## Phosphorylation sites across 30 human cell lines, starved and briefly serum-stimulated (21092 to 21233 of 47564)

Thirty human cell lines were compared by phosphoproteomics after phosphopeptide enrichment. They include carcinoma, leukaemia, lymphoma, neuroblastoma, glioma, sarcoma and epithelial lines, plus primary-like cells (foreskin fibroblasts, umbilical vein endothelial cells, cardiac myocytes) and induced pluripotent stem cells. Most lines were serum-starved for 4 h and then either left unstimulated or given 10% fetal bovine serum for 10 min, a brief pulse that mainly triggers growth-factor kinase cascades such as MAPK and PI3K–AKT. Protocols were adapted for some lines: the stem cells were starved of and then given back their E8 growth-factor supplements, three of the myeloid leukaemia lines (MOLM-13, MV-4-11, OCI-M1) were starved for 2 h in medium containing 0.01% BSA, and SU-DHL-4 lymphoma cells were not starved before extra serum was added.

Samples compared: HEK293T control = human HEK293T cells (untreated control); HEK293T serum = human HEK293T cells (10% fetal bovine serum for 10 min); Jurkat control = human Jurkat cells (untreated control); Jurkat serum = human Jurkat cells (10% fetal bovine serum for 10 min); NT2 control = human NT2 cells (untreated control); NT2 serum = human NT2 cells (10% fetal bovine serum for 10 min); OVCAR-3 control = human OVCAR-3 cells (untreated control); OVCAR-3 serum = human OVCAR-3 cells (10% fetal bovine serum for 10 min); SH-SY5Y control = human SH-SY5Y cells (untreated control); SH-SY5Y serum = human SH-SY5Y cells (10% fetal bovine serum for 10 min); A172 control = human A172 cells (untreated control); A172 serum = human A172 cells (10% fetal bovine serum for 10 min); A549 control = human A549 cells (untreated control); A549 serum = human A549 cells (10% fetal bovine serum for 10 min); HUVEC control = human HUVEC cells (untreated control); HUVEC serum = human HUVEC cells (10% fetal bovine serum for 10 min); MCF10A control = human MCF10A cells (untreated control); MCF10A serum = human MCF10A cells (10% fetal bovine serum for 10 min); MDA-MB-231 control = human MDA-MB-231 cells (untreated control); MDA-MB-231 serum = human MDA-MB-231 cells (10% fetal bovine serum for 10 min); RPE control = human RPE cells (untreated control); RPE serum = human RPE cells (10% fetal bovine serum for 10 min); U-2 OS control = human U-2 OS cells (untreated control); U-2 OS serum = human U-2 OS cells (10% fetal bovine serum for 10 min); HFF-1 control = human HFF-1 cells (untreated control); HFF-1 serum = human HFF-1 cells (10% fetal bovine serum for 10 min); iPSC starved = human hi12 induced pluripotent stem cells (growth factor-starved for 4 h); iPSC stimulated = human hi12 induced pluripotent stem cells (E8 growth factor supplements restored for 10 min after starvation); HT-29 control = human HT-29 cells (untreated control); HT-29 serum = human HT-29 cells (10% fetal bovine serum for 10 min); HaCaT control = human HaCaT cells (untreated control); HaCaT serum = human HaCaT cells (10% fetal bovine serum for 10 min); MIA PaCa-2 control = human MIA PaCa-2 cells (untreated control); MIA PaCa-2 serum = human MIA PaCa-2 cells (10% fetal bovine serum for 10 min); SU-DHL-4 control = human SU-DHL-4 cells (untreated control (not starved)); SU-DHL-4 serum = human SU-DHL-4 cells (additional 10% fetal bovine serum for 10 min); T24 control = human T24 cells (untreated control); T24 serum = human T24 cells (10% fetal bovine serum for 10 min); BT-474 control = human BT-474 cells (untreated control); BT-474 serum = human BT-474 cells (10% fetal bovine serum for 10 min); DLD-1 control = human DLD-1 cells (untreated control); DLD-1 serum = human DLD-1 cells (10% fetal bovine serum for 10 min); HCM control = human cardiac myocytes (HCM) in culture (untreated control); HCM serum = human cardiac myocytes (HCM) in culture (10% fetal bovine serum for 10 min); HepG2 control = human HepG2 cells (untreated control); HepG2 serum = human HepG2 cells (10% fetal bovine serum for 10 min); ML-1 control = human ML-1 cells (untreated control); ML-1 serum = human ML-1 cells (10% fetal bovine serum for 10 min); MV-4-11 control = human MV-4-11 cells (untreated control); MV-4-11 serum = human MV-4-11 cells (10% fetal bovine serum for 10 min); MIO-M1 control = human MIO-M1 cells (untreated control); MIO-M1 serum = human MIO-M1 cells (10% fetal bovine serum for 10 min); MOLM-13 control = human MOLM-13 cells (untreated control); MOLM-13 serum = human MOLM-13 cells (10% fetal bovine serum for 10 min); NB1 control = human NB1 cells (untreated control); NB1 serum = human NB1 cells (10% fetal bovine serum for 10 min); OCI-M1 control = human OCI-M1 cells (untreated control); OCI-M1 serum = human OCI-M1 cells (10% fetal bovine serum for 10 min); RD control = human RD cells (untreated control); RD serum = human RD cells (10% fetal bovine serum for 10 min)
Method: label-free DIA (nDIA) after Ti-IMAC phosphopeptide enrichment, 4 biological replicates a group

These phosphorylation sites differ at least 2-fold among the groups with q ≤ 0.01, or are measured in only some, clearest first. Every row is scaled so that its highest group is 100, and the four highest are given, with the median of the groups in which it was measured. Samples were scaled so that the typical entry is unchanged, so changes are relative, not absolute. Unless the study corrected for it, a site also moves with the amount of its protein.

| symbol | site | protein id | protein | levels |
| --- | --- | --- | --- | --- |
| MAMLD1 | S383 | Q13495 | Mastermind-like domain-containing protein 1 | HFF-1 control (100), RPE control (75), MDA-MB-231 control (72), HFF-1 serum (64), median of 16 (24) |
| DAB2IP | S957 | Q5VWQ8 | Disabled homolog 2-interacting protein | HFF-1 serum (100), ML-1 serum (71), RD serum (67), HaCaT control (66), median of 44 (26) |
| SEC16A | S2083 | O15027 | Protein transport protein Sec16A | BT-474 serum (100), HFF-1 serum (95), BT-474 control (71), HaCaT control (61), median of 60 (28) |
| SYNM | S777 | O15061 | Synemin | NB1 control (100), NB1 serum (47), RD serum (18), MIA PaCa-2 control (12), median of 18 (3) |
| REEP3 | Y190 | Q6NUK4 | Receptor expression-enhancing protein 3 | HaCaT serum (100), HCM serum (98), RPE serum (74), HFF-1 serum (61), median of 20 (11) |
| TMF1 | T929 | P82094 | TATA element modulatory factor | Jurkat serum (100), MV-4-11 serum (54), MV-4-11 control (53), MIO-M1 control (44), median of 36 (13) |
| KMT2D | S3837 | O14686 | Histone-lysine N-methyltransferase 2D | BT-474 control (100), HepG2 control (94), HepG2 serum (90), SH-SY5Y control (79), median of 44 (32) |
| EVL | S130 | Q9UI08 | Ena/VASP-like protein | Jurkat serum (100), Jurkat control (88), SU-DHL-4 serum (60), SU-DHL-4 control (54), median of 12 (14) |
| RBM20 | S1120 | Q5T481 | RNA-binding protein 20 | NB1 serum (100), NB1 control (99), SH-SY5Y serum (47), SH-SY5Y control (39), median of 14 (19) |
| WNK1 | S1978 | Q9H4A3 | Serine/threonine-protein kinase WNK1 | MIA PaCa-2 serum (100), MIA PaCa-2 control (91), MOLM-13 control (81), MCF10A control (73), median of 60 (32) |
| GPR39 | S421 | O43194 | G-protein coupled receptor 39 | BT-474 control (100), BT-474 serum (61), OVCAR-3 control (46), HaCaT control (12), median of 18 (3) |
| NACA | T1155 | E9PAV3 | Nascent polypeptide-associated complex subunit alpha, muscle-specific form | RD control (100), RD serum (69), NB1 serum (18), NT2 serum (9), median of 8 (7) |
| SRSF4 | S460 | Q08170 | Serine/arginine-rich splicing factor 4 | NT2 control (100), MIA PaCa-2 control (85), HUVEC control (84), SU-DHL-4 control (79), median of 24 (19) |
| NCKAP5L | Y584 | Q9HCH0 | Nck-associated protein 5-like | OCI-M1 serum (100), HFF-1 serum (81), iPSC stimulated (73), MOLM-13 control (57), median of 40 (17) |
| PALLD | S688 | Q8WX93 | Palladin | OVCAR-3 control (100), ML-1 control (93), HCM control (91), MIO-M1 control (84), median of 30 (17) |
| TOP2A | S1391 | P11388 | DNA topoisomerase 2-alpha | iPSC starved (100), iPSC stimulated (92), Jurkat serum (76), Jurkat control (65), median of 22 (47) |
| LPAR3 | S325 | Q9UBY5 | Lysophosphatidic acid receptor 3 | NB1 serum (100), NT2 control (94), NB1 control (49), NT2 serum (43), median of 12 (15) |
| ZNF532 | S350 | Q9HCE3 | Zinc finger protein 532 | iPSC stimulated (100), iPSC starved (98), NT2 control (87), HFF-1 control (76), median of 44 (28) |
| CAMLG | S55 | P49069 | Guided entry of tail-anchored proteins factor CAMLG | HCM serum (100), HUVEC serum (81), HUVEC control (67), HEK293T serum (61), median of 60 (30) |
| DXO | S262 | O77932 | Decapping and exoribonuclease protein | HEK293T serum (100), SH-SY5Y serum (90), SH-SY5Y control (88), HEK293T control (79), median of 28 (22) |
| TNS3 | S873 | Q68CZ2 | Tensin-3 | T24 serum (100), RD control (85), A549 serum (77), MDA-MB-231 control (74), median of 28 (18) |
| DENND4A | S910 | Q7Z401 | C-myc promoter-binding protein | HCM control (100), ML-1 control (82), ML-1 serum (77), HCM serum (72), median of 32 (39) |
| RADIL | S21 | Q96JH8 | Ras-associating and dilute domain-containing protein | NB1 serum (100), NB1 control (57), HEK293T serum (54), HEK293T control (36), median of 12 (21) |
| SIN3A | T284 | Q96ST3 | Paired amphipathic helix protein Sin3a | HFF-1 serum (100), T24 serum (78), MCF10A serum (72), U-2 OS serum (69), median of 60 (22) |
| ULK1 | S623 | O75385 | Serine/threonine-protein kinase ULK1 | A172 serum (100), HFF-1 serum (85), RPE serum (79), A172 control (73), median of 58 (32) |
| TGM1 | S92 | P22735 | Protein-glutamine gamma-glutamyltransferase K | MCF10A control (100), MCF10A serum (82), HaCaT control (11), HaCaT serum (7), median of 6 (7) |
| NACA | T1201 | E9PAV3 | Nascent polypeptide-associated complex subunit alpha, muscle-specific form | RD control (100), RD serum (69), NB1 serum (18), NT2 serum (7), median of 8 (7) |
| UBXN2B | T59 | Q14CS0 | UBX domain-containing protein 2B | BT-474 serum (100), OVCAR-3 serum (73), BT-474 control (61), OVCAR-3 control (51), median of 34 (24) |
| MYO9A | S743 | B2RTY4 | Unconventional myosin-IXa | HCM control (100), HCM serum (54), ML-1 control (34), ML-1 serum (30), median of 8 (5) |
| CERT1 | S132 | Q9Y5P4 | Ceramide transfer protein | BT-474 control (100), BT-474 serum (93), HCM control (78), HCM serum (76), median of 60 (29) |
| PRRC2C | S779 | Q9Y520 | Protein PRRC2C | Jurkat serum (100), OVCAR-3 serum (99), OCI-M1 serum (97), MDA-MB-231 serum (90), median of 60 (43) |
| NAT10 | S990 | Q9H0A0 | RNA cytidine acetyltransferase | OCI-M1 control (100), OCI-M1 serum (53), DLD-1 control (51), DLD-1 serum (44), median of 40 (15) |
| MTA1 | T564 | Q13330 | Metastasis-associated protein MTA1 | iPSC starved (100), NT2 control (98), iPSC stimulated (95), SH-SY5Y control (81), median of 56 (28) |
| MTBP | S755 | Q96DY7 | Mdm2-binding protein | HEK293T serum (100), Jurkat serum (52), MOLM-13 control (51), OVCAR-3 serum (46), median of 50 (13) |
| HGS | Y308 | O14964 | Hepatocyte growth factor-regulated tyrosine kinase substrate | OCI-M1 control (100), A172 control (77), A172 serum (64), DLD-1 serum (52), median of 20 (12) |
| RPL11 | T73 | P62913 | Large ribosomal subunit protein uL5 | MOLM-13 control (100), MOLM-13 serum (84), SU-DHL-4 control (73), SU-DHL-4 serum (70), median of 12 (12) |
| TIMELESS | S1074 | Q9UNS1 | Protein timeless homolog | OCI-M1 serum (100), OCI-M1 control (93), iPSC stimulated (31), iPSC starved (24), median of 16 (7) |
| ENO1 | S254 | P06733 | Alpha-enolase | MCF10A control (100), ML-1 control (76), MCF10A serum (75), OVCAR-3 control (67), median of 60 (23) |
| MSL1 | S66 | Q68DK7 | Male-specific lethal 1 homolog | SU-DHL-4 control (100), HT-29 serum (57), Jurkat control (56), Jurkat serum (48), median of 44 (14) |
| CRYBG1 | S549 | Q9Y4K1 | Beta/gamma crystallin domain-containing protein 1 | SU-DHL-4 serum (100), SU-DHL-4 control (44), HCM control (41), MIO-M1 control (20), median of 8 (7) |
| KIF14 | T915 | Q15058 | Kinesin-like protein KIF14 | MIO-M1 control (100), MDA-MB-231 control (83), MDA-MB-231 serum (76), RD control (75), median of 48 (35) |
| AHNAK2 | S1645 | Q8IVF2 | Protein AHNAK2 | HCM control (100), HCM serum (31), HaCaT control (22), RPE control (15), median of 26 (5) |
| SLC45A4 | S424 | Q5BKX6 | Solute carrier family 45 member 4 | MOLM-13 serum (100), HT-29 control (98), HT-29 serum (94), MOLM-13 control (88), median of 26 (15) |
| RANBP2 | T1144 | P49792 | E3 SUMO-protein ligase RanBP2 | HUVEC serum (100), iPSC stimulated (95), iPSC starved (88), HUVEC control (84), median of 60 (43) |
| RAI1 | S1431 | Q7Z5J4 | Retinoic acid-induced protein 1 | HaCaT control (100), HaCaT serum (84), OVCAR-3 control (78), A549 control (68), median of 38 (32) |
| NCBP3 | S415 | Q53F19 | Nuclear cap-binding protein subunit 3 | MOLM-13 control (100), MOLM-13 serum (87), MV-4-11 serum (68), MV-4-11 control (66), median of 58 (46) |
| CDR2L | S308 | Q86X02 | Cerebellar degeneration-related protein 2-like | OVCAR-3 serum (100), NB1 serum (80), NB1 control (74), OVCAR-3 control (61), median of 32 (19) |
| TNS2 | S648 | Q63HR2 | Tensin-2 | HFF-1 serum (100), RPE serum (54), HUVEC serum (41), MIO-M1 serum (37), median of 30 (12) |
| ANKLE2 | S896 | Q86XL3 | Ankyrin repeat and LEM domain-containing protein 2 | T24 control (100), iPSC stimulated (60), HEK293T control (57), NT2 control (56), median of 40 (29) |
| ANAPC1 | S686 | Q9H1A4 | Anaphase-promoting complex subunit 1 | OCI-M1 serum (100), OCI-M1 control (92), Jurkat serum (91), MOLM-13 control (68), median of 36 (33) |
| ILDR2 | S498 | Q71H61 | Immunoglobulin-like domain-containing receptor 2 | U-2 OS control (100), U-2 OS serum (55), ML-1 control (40), ML-1 serum (24), median of 14 (9) |
| NACA | T1178 | E9PAV3 | Nascent polypeptide-associated complex subunit alpha, muscle-specific form | RD control (100), RD serum (69), NB1 serum (18), NT2 serum (7), median of 8 (7) |
| SRRM2 | S1458 | Q9UQ35 | Serine/arginine repetitive matrix protein 2 | Jurkat control (100), A172 control (69), HCM serum (54), RD control (53), median of 56 (29) |
| IL6ST | Y905 | P40189 | Interleukin-6 receptor subunit beta | HCM control (100), HCM serum (86), HFF-1 control (45), HFF-1 serum (28), median of 12 (13) |
| CABIN1 | S1740 | Q9Y6J0 | Calcineurin-binding protein cabin-1 | MV-4-11 control (100), MV-4-11 serum (62), SH-SY5Y serum (38), A549 serum (28), median of 30 (4) |
| EIF4B | S425 | P23588 | Eukaryotic translation initiation factor 4B | OVCAR-3 control (100), T24 serum (83), HEK293T control (77), OVCAR-3 serum (68), median of 16 (10) |
| PDE7A | S97 | Q13946 | High affinity 3',5'-cyclic-AMP phosphodiesterase 7A | MCF10A control (100), MCF10A serum (51), NT2 serum (16), NT2 control (14), median of 16 (7) |
| EPB41 | S84 | P11171 | Protein 4.1 | SH-SY5Y serum (100), HEK293T serum (77), HEK293T control (65), SH-SY5Y control (53), median of 22 (16) |
| ATG2B | S1751 | Q96BY7 | Autophagy-related protein 2 homolog B | RPE control (100), HCM control (96), HCM serum (84), MIO-M1 control (67), median of 26 (8) |
| NELFE | S181 | P18615 | Negative elongation factor E | HaCaT control (100), HaCaT serum (84), SH-SY5Y control (73), SU-DHL-4 control (57), median of 16 (6) |
| STXBP5L | S593 | Q9Y2K9 | Syntaxin-binding protein 5-like | NB1 control (100), NB1 serum (97), SH-SY5Y control (59), SH-SY5Y serum (48), median of 6 (48) |
| CCDC88B | S1379 | A6NC98 | Coiled-coil domain-containing protein 88B | MV-4-11 control (100), SU-DHL-4 control (62), MV-4-11 serum (56), SU-DHL-4 serum (33), median of 10 (22) |
| SLX4 | T500 | Q8IY92 | Structure-specific endonuclease subunit SLX4 | SU-DHL-4 control (100), SU-DHL-4 serum (48), U-2 OS control (30), SH-SY5Y control (29), median of 28 (14) |
| ZCCHC8 | T479 | Q6NZY4 | Zinc finger CCHC domain-containing protein 8 | SU-DHL-4 control (100), SU-DHL-4 serum (82), A549 serum (59), A549 control (59), median of 60 (18) |
| KCNH2 | S871 | Q12809 | Voltage-gated inwardly rectifying potassium channel KCNH2 | NB1 serum (100), NB1 control (93), SH-SY5Y serum (90), ML-1 serum (71), median of 12 (45) |
| EIF1 | S9 | P41567 | Eukaryotic translation initiation factor 1 | HepG2 control (100), HepG2 serum (84), MIA PaCa-2 serum (65), MIA PaCa-2 control (65), median of 40 (20) |
| OSBPL8 | S14 | Q9BZF1 | Oxysterol-binding protein-related protein 8 | SU-DHL-4 control (100), SU-DHL-4 serum (97), DLD-1 serum (81), A172 serum (64), median of 42 (28) |
| SLITRK4 | S663 | Q8IW52 | SLIT and NTRK-like protein 4 | HCM control (100), HCM serum (42), MOLM-13 serum (11), MIO-M1 serum (11), median of 12 (7) |
| SPAG9 | S183 | O60271 | C-Jun-amino-terminal kinase-interacting protein 4 | MDA-MB-231 serum (100), MDA-MB-231 control (88), A549 serum (81), MIA PaCa-2 control (81), median of 60 (28) |
| WAC | S266 | Q9BTA9 | WW domain-containing adapter protein with coiled-coil | RPE serum (100), HFF-1 serum (63), ML-1 serum (62), BT-474 serum (59), median of 60 (22) |
| CAMSAP2 | S1321 | Q08AD1 | Calmodulin-regulated spectrin-associated protein 2 | RPE control (100), SH-SY5Y serum (87), ML-1 control (83), ML-1 serum (64), median of 14 (25) |
| RBM3 | S147 | P98179 | RNA-binding protein 3 | T24 serum (100), HUVEC control (92), HUVEC serum (90), HFF-1 serum (76), median of 60 (31) |
| ATG9A | S18 | Q7Z3C6 | Autophagy-related protein 9A | U-2 OS serum (100), U-2 OS control (64), A172 serum (42), MDA-MB-231 serum (38), median of 32 (7) |
| AFF1 | T376 | P51825 | AF4/FMR2 family member 1 | MV-4-11 control (100), MOLM-13 serum (77), iPSC stimulated (77), HepG2 serum (67), median of 54 (20) |
| ZEB1 | S686 | P37275 | Zinc finger E-box-binding homeobox 1 | HUVEC control (100), HUVEC serum (98), HEK293T control (96), HEK293T serum (85), median of 40 (20) |
| FASN | S207 | P49327 | Fatty acid synthase | MCF10A control (100), HepG2 control (84), MCF10A serum (80), HepG2 serum (78), median of 60 (38) |
| TFIP11 | S2 | Q9UBB9 | Tuftelin-interacting protein 11 | DLD-1 serum (100), Jurkat control (89), ML-1 serum (86), Jurkat serum (83), median of 60 (33) |
| SSH2 | S36 | Q76I76 | Protein phosphatase Slingshot homolog 2 | SU-DHL-4 control (100), SU-DHL-4 serum (98), MCF10A serum (50), HUVEC serum (44), median of 42 (17) |
| GIGYF1 | T595 | O75420 | GRB10-interacting GYF protein 1 | iPSC stimulated (100), iPSC starved (90), HFF-1 serum (61), A549 serum (52), median of 42 (26) |
| RASGRF2 | S746 | O14827 | Ras-specific guanine nucleotide-releasing factor 2 | HepG2 control (100), HepG2 serum (98), HFF-1 serum (96), HFF-1 control (90), median of 14 (37) |
| TFAP4 | T37 | Q01664 | Transcription factor AP-4 | MV-4-11 serum (100), MV-4-11 control (97), MOLM-13 control (71), OCI-M1 control (63), median of 38 (19) |
| LRR1 | T124 | Q96L50 | Leucine-rich repeat protein 1 | NB1 control (100), DLD-1 control (86), HaCaT control (59), DLD-1 serum (48), median of 10 (35) |
| PTPN12 | S636 | Q05209 | Tyrosine-protein phosphatase non-receptor type 12 | HT-29 serum (100), HT-29 control (93), HUVEC control (73), HUVEC serum (47), median of 34 (20) |
| EIF5 | S229 | P55010 | Eukaryotic translation initiation factor 5 | HEK293T serum (100), MIA PaCa-2 serum (86), RD serum (85), HEK293T control (83), median of 34 (62) |
| TET3 | S498 | O43151 | Methylcytosine dioxygenase TET3 | BT-474 serum (100), NB1 control (84), BT-474 control (79), NB1 serum (61), median of 20 (15) |
| ETF1 | S70 | P62495 | Eukaryotic peptide chain release factor subunit 1 | SU-DHL-4 control (100), MV-4-11 serum (82), DLD-1 serum (73), SU-DHL-4 serum (71), median of 60 (22) |
| RAD9A | S387 | Q99638 | Cell cycle checkpoint control protein RAD9A | U-2 OS serum (100), Jurkat serum (78), Jurkat control (65), SU-DHL-4 serum (50), median of 42 (9) |
| EAF2 | S151 | Q96CJ1 | ELL-associated factor 2 | MV-4-11 serum (100), MV-4-11 control (89), MOLM-13 control (19), MOLM-13 serum (18), median of 12 (10) |
| MSL2 | S447 | Q9HCI7 | E3 ubiquitin-protein ligase MSL2 | Jurkat control (100), Jurkat serum (91), MOLM-13 control (91), MOLM-13 serum (79), median of 60 (31) |
| TSEN54 | S178 | Q7Z6J9 | tRNA-splicing endonuclease subunit Sen54 | OCI-M1 control (100), OCI-M1 serum (88), Jurkat serum (73), Jurkat control (72), median of 44 (39) |
| EFR3B | S643 | Q9Y2G0 | Protein EFR3 homolog B | A172 serum (100), A172 control (92), NB1 serum (59), ML-1 control (54), median of 28 (10) |
| MIA3 | S1884 | Q5JRA6 | Transport and Golgi organization protein 1 homolog | HCM control (100), HT-29 control (29), HCM serum (25), HepG2 control (21), median of 18 (4) |
| PPP1R7 | S12 | Q15435 | Protein phosphatase 1 regulatory subunit 7 | HCM serum (100), RD serum (61), RD control (60), HCM control (58), median of 60 (21) |
| NAV1 | T1837 | Q8NEY1 | Neuron navigator 1 | HUVEC serum (100), HUVEC control (74), MCF10A serum (58), HFF-1 control (38), median of 20 (18) |
| BRCA2 | T772 | P51587 | Breast cancer type 2 susceptibility protein | DLD-1 serum (100), iPSC starved (98), MOLM-13 serum (84), iPSC stimulated (82), median of 22 (26) |
| AHNAK | S1571 | Q09666 | Neuroblast differentiation-associated protein AHNAK | ML-1 control (100), ML-1 serum (82), MIO-M1 serum (53), HCM serum (34), median of 18 (6) |
| ADGRG6 | S1165 | Q86SQ4 | Adhesion G-protein coupled receptor G6 | HUVEC serum (100), MIA PaCa-2 control (91), MIA PaCa-2 serum (82), HUVEC control (76), median of 22 (25) |
| ILF3 | Y867 | Q12906 | Interleukin enhancer-binding factor 3 | HepG2 control (100), RD serum (82), DLD-1 control (76), MIO-M1 control (73), median of 36 (35) |
| ROBO4 | S684 | Q8WZ75 | Roundabout homolog 4 | HUVEC serum (100), HUVEC control (97), MDA-MB-231 control (14), MDA-MB-231 serum (<1) |
| LPAR1 | S347 | Q92633 | Lysophosphatidic acid receptor 1 | HFF-1 control (100), HFF-1 serum (53), HCM control (23), MDA-MB-231 control (10), median of 6 (10) |
| RGPD2 | S1733 | P0DJD1 | RANBP2-like and GRIP domain-containing protein 2 | Jurkat control (100), Jurkat serum (99), SU-DHL-4 control (87), SU-DHL-4 serum (84), median of 12 (8) |
| EXOSC4 | S96 | Q9NPD3 | Exosome complex component RRP41 | SU-DHL-4 control (100), SU-DHL-4 serum (94), SH-SY5Y control (47), DLD-1 control (44), median of 52 (19) |
| MACF1 | S3692 | Q9UPN3 | Microtubule-actin cross-linking factor 1, isoforms 1/2/3/4/5 | iPSC starved (100), iPSC stimulated (95), RD control (90), RD serum (82), median of 48 (23) |
| TJP1 | S329 | Q07157 | Tight junction protein 1 | T24 control (100), T24 serum (73), U-2 OS control (67), U-2 OS serum (64), median of 50 (26) |
| LGALS3 | S188 | P17931 | Galectin-3 | HCM control (100), HCM serum (77), HFF-1 control (69), HFF-1 serum (46), median of 16 (11) |
| CLASP2 | S789 | O75122 | CLIP-associating protein 2 | Jurkat control (100), SU-DHL-4 serum (91), iPSC starved (87), Jurkat serum (86), median of 28 (22) |
| CALML3 | S18 | P27482 | Calmodulin-like protein 3 | Jurkat control (100), MV-4-11 control (80), MV-4-11 serum (72), HepG2 control (70), median of 54 (15) |
| ETV5 | S94 | P41161 | ETS translocation variant 5 | RD serum (100), MOLM-13 control (84), RD control (77), MOLM-13 serum (68), median of 30 (11) |
| ALPK3 | S1033 | Q96L96 | Alpha-protein kinase 3 | HT-29 serum (100), HT-29 control (88), RD serum (88), RD control (86), median of 12 (16) |
| LCOR | S42 | Q96JN0 | Ligand-dependent corepressor | HT-29 control (100), HEK293T control (95), HEK293T serum (84), HT-29 serum (82), median of 54 (31) |
| NHS | S1577 | Q6T4R5 | Actin remodeling regulator NHS | A549 control (100), A549 serum (95), DLD-1 control (65), T24 serum (44), median of 20 (15) |
| PPP1R3C | S293 | Q9UQK1 | Protein phosphatase 1 regulatory subunit 3C | HFF-1 serum (100), RPE serum (40), RD serum (30), HFF-1 control (24), median of 18 (14) |
| GIGYF1 | S756 | O75420 | GRB10-interacting GYF protein 1 | HFF-1 serum (100), iPSC stimulated (98), MIA PaCa-2 serum (85), iPSC starved (79), median of 60 (42) |
| KDM1A | S69 | O60341 | Lysine-specific histone demethylase 1A | MV-4-11 serum (100), MV-4-11 control (75), BT-474 control (75), BT-474 serum (70), median of 60 (32) |
| CCDC61 | S410 | Q9Y6R9 | Centrosomal protein CCDC61 | SU-DHL-4 control (100), SU-DHL-4 serum (85), HT-29 serum (39), HT-29 control (36), median of 14 (4) |
| PAG1 | S301 | Q9NWQ8 | Phosphoprotein associated with glycosphingolipid-enriched microdomains 1 | SU-DHL-4 serum (100), SU-DHL-4 control (96), Jurkat serum (20), RD control (13), median of 16 (3) |
| RBM12B | S105 | Q8IXT5 | RNA-binding protein 12B | OCI-M1 control (100), OCI-M1 serum (98), MV-4-11 serum (77), MV-4-11 control (69), median of 38 (39) |
| XRN1 | S1645 | Q8IZH2 | 5'-3' exoribonuclease 1 | OVCAR-3 control (100), OVCAR-3 serum (92), HEK293T control (91), A172 control (83), median of 60 (34) |
| ANKRD40 | T199 | Q6AI12 | Ankyrin repeat domain-containing protein 40 | BT-474 serum (100), BT-474 control (42), HepG2 serum (7), DLD-1 serum (7), median of 16 (4) |
| PITPNM3 | S612 | Q9BZ71 | Membrane-associated phosphatidylinositol transfer protein 3 | BT-474 serum (100), HaCaT serum (100), HaCaT control (93), BT-474 control (89), median of 18 (11) |
| H4C1 | S48 | P62805 | Histone H4 | HFF-1 control (100), HFF-1 serum (91), OVCAR-3 control (62), SU-DHL-4 control (51), median of 60 (16) |
| CKM | S199 | P06732 | Creatine kinase M-type | NB1 serum (100), NB1 control (88), RD serum (16), RD control (11), median of 12 (4) |
| TMEM200A | S384 | Q86VY9 | Transmembrane protein 200A | HCM control (100), DLD-1 control (94), DLD-1 serum (76), HCM serum (73), median of 10 (3) |
| BNIP3L | S65 | O60238 | BCL2/adenovirus E1B 19 kDa protein-interacting protein 3-like | HFF-1 control (100), HFF-1 serum (92), HCM serum (91), HCM control (52), median of 12 (16) |
| CHD2 | S1807 | O14647 | Chromodomain-helicase-DNA-binding protein 2 | HUVEC control (100), NT2 control (83), SH-SY5Y serum (74), NT2 serum (71), median of 52 (27) |
| PRRC2A | S1788 | P48634 | Protein PRRC2A | HFF-1 control (100), RPE serum (96), DLD-1 serum (79), RPE control (76), median of 40 (28) |
| BAZ2A | S1397 | Q9UIF9 | Bromodomain adjacent to zinc finger domain protein 2A | NT2 control (100), DLD-1 serum (88), Jurkat control (81), A549 serum (79), median of 60 (41) |
| NACA | T1224 | E9PAV3 | Nascent polypeptide-associated complex subunit alpha, muscle-specific form | RD control (100), RD serum (69), NB1 serum (18), NT2 serum (10), median of 8 (6) |
| MED13 | S504 | Q9UHV7 | Mediator of RNA polymerase II transcription subunit 13 | OVCAR-3 control (100), OVCAR-3 serum (64), HaCaT serum (58), BT-474 serum (53), median of 20 (23) |
| INF2 | S589 | Q27J81 | Inverted formin-2 | A172 serum (100), U-2 OS serum (87), RPE serum (77), HUVEC serum (73), median of 30 (23) |
| ZNF106 | S1302 | Q9H2Y7 | Zinc finger protein 106 | MV-4-11 control (100), iPSC starved (94), iPSC stimulated (90), Jurkat control (86), median of 60 (37) |
| KMT2A | S2156 | Q03164 | Histone-lysine N-methyltransferase 2A | MV-4-11 serum (100), MV-4-11 control (97), OCI-M1 control (64), OCI-M1 serum (54), median of 10 (53) |
| CCDC86 | S102 | Q9H6F5 | Coiled-coil domain-containing protein 86 | NT2 control (100), NT2 serum (99), Jurkat control (70), Jurkat serum (66), median of 60 (26) |
| FGD1 | S205 | P98174 | FYVE, RhoGEF and PH domain-containing protein 1 | HCM serum (100), HEK293T control (85), HEK293T serum (73), MDA-MB-231 control (63), median of 36 (19) |
| ZFC3H1 | T766 | O60293 | Zinc finger C3H1 domain-containing protein | OCI-M1 control (100), OCI-M1 serum (98), MIA PaCa-2 serum (80), Jurkat control (78), median of 60 (29) |
| WDR44 | S50 | Q5JSH3 | WD repeat-containing protein 44 | HFF-1 control (100), HEK293T control (77), HFF-1 serum (75), HUVEC control (73), median of 60 (30) |
| CD2BP2 | S118 | O95400 | CD2 antigen cytoplasmic tail-binding protein 2 | U-2 OS serum (100), SH-SY5Y serum (75), U-2 OS control (63), NT2 serum (61), median of 26 (23) |
| FASN | S2265 | P49327 | Fatty acid synthase | MCF10A control (100), MCF10A serum (62), HepG2 serum (33), HepG2 control (28), median of 22 (7) |
| MTSS2 | Y337 | Q765P7 | Protein MTSS 2 | MCF10A serum (100), HFF-1 control (45), HFF-1 serum (22), A172 control (21), median of 14 (13) |
| TMBIM1 | S83 | Q969X1 | Protein lifeguard 3 | MCF10A serum (100), HaCaT serum (99), MCF10A control (89), HaCaT control (78), median of 32 (37) |
| ZNF330 | S291 | Q9Y3S2 | Zinc finger protein 330 | OCI-M1 serum (100), OCI-M1 control (88), MOLM-13 serum (82), Jurkat serum (80), median of 58 (43) |
| SKA3 | S248 | Q8IX90 | Spindle and kinetochore-associated protein 3 | SU-DHL-4 control (100), SU-DHL-4 serum (95), Jurkat control (44), HaCaT control (32), median of 20 (12) |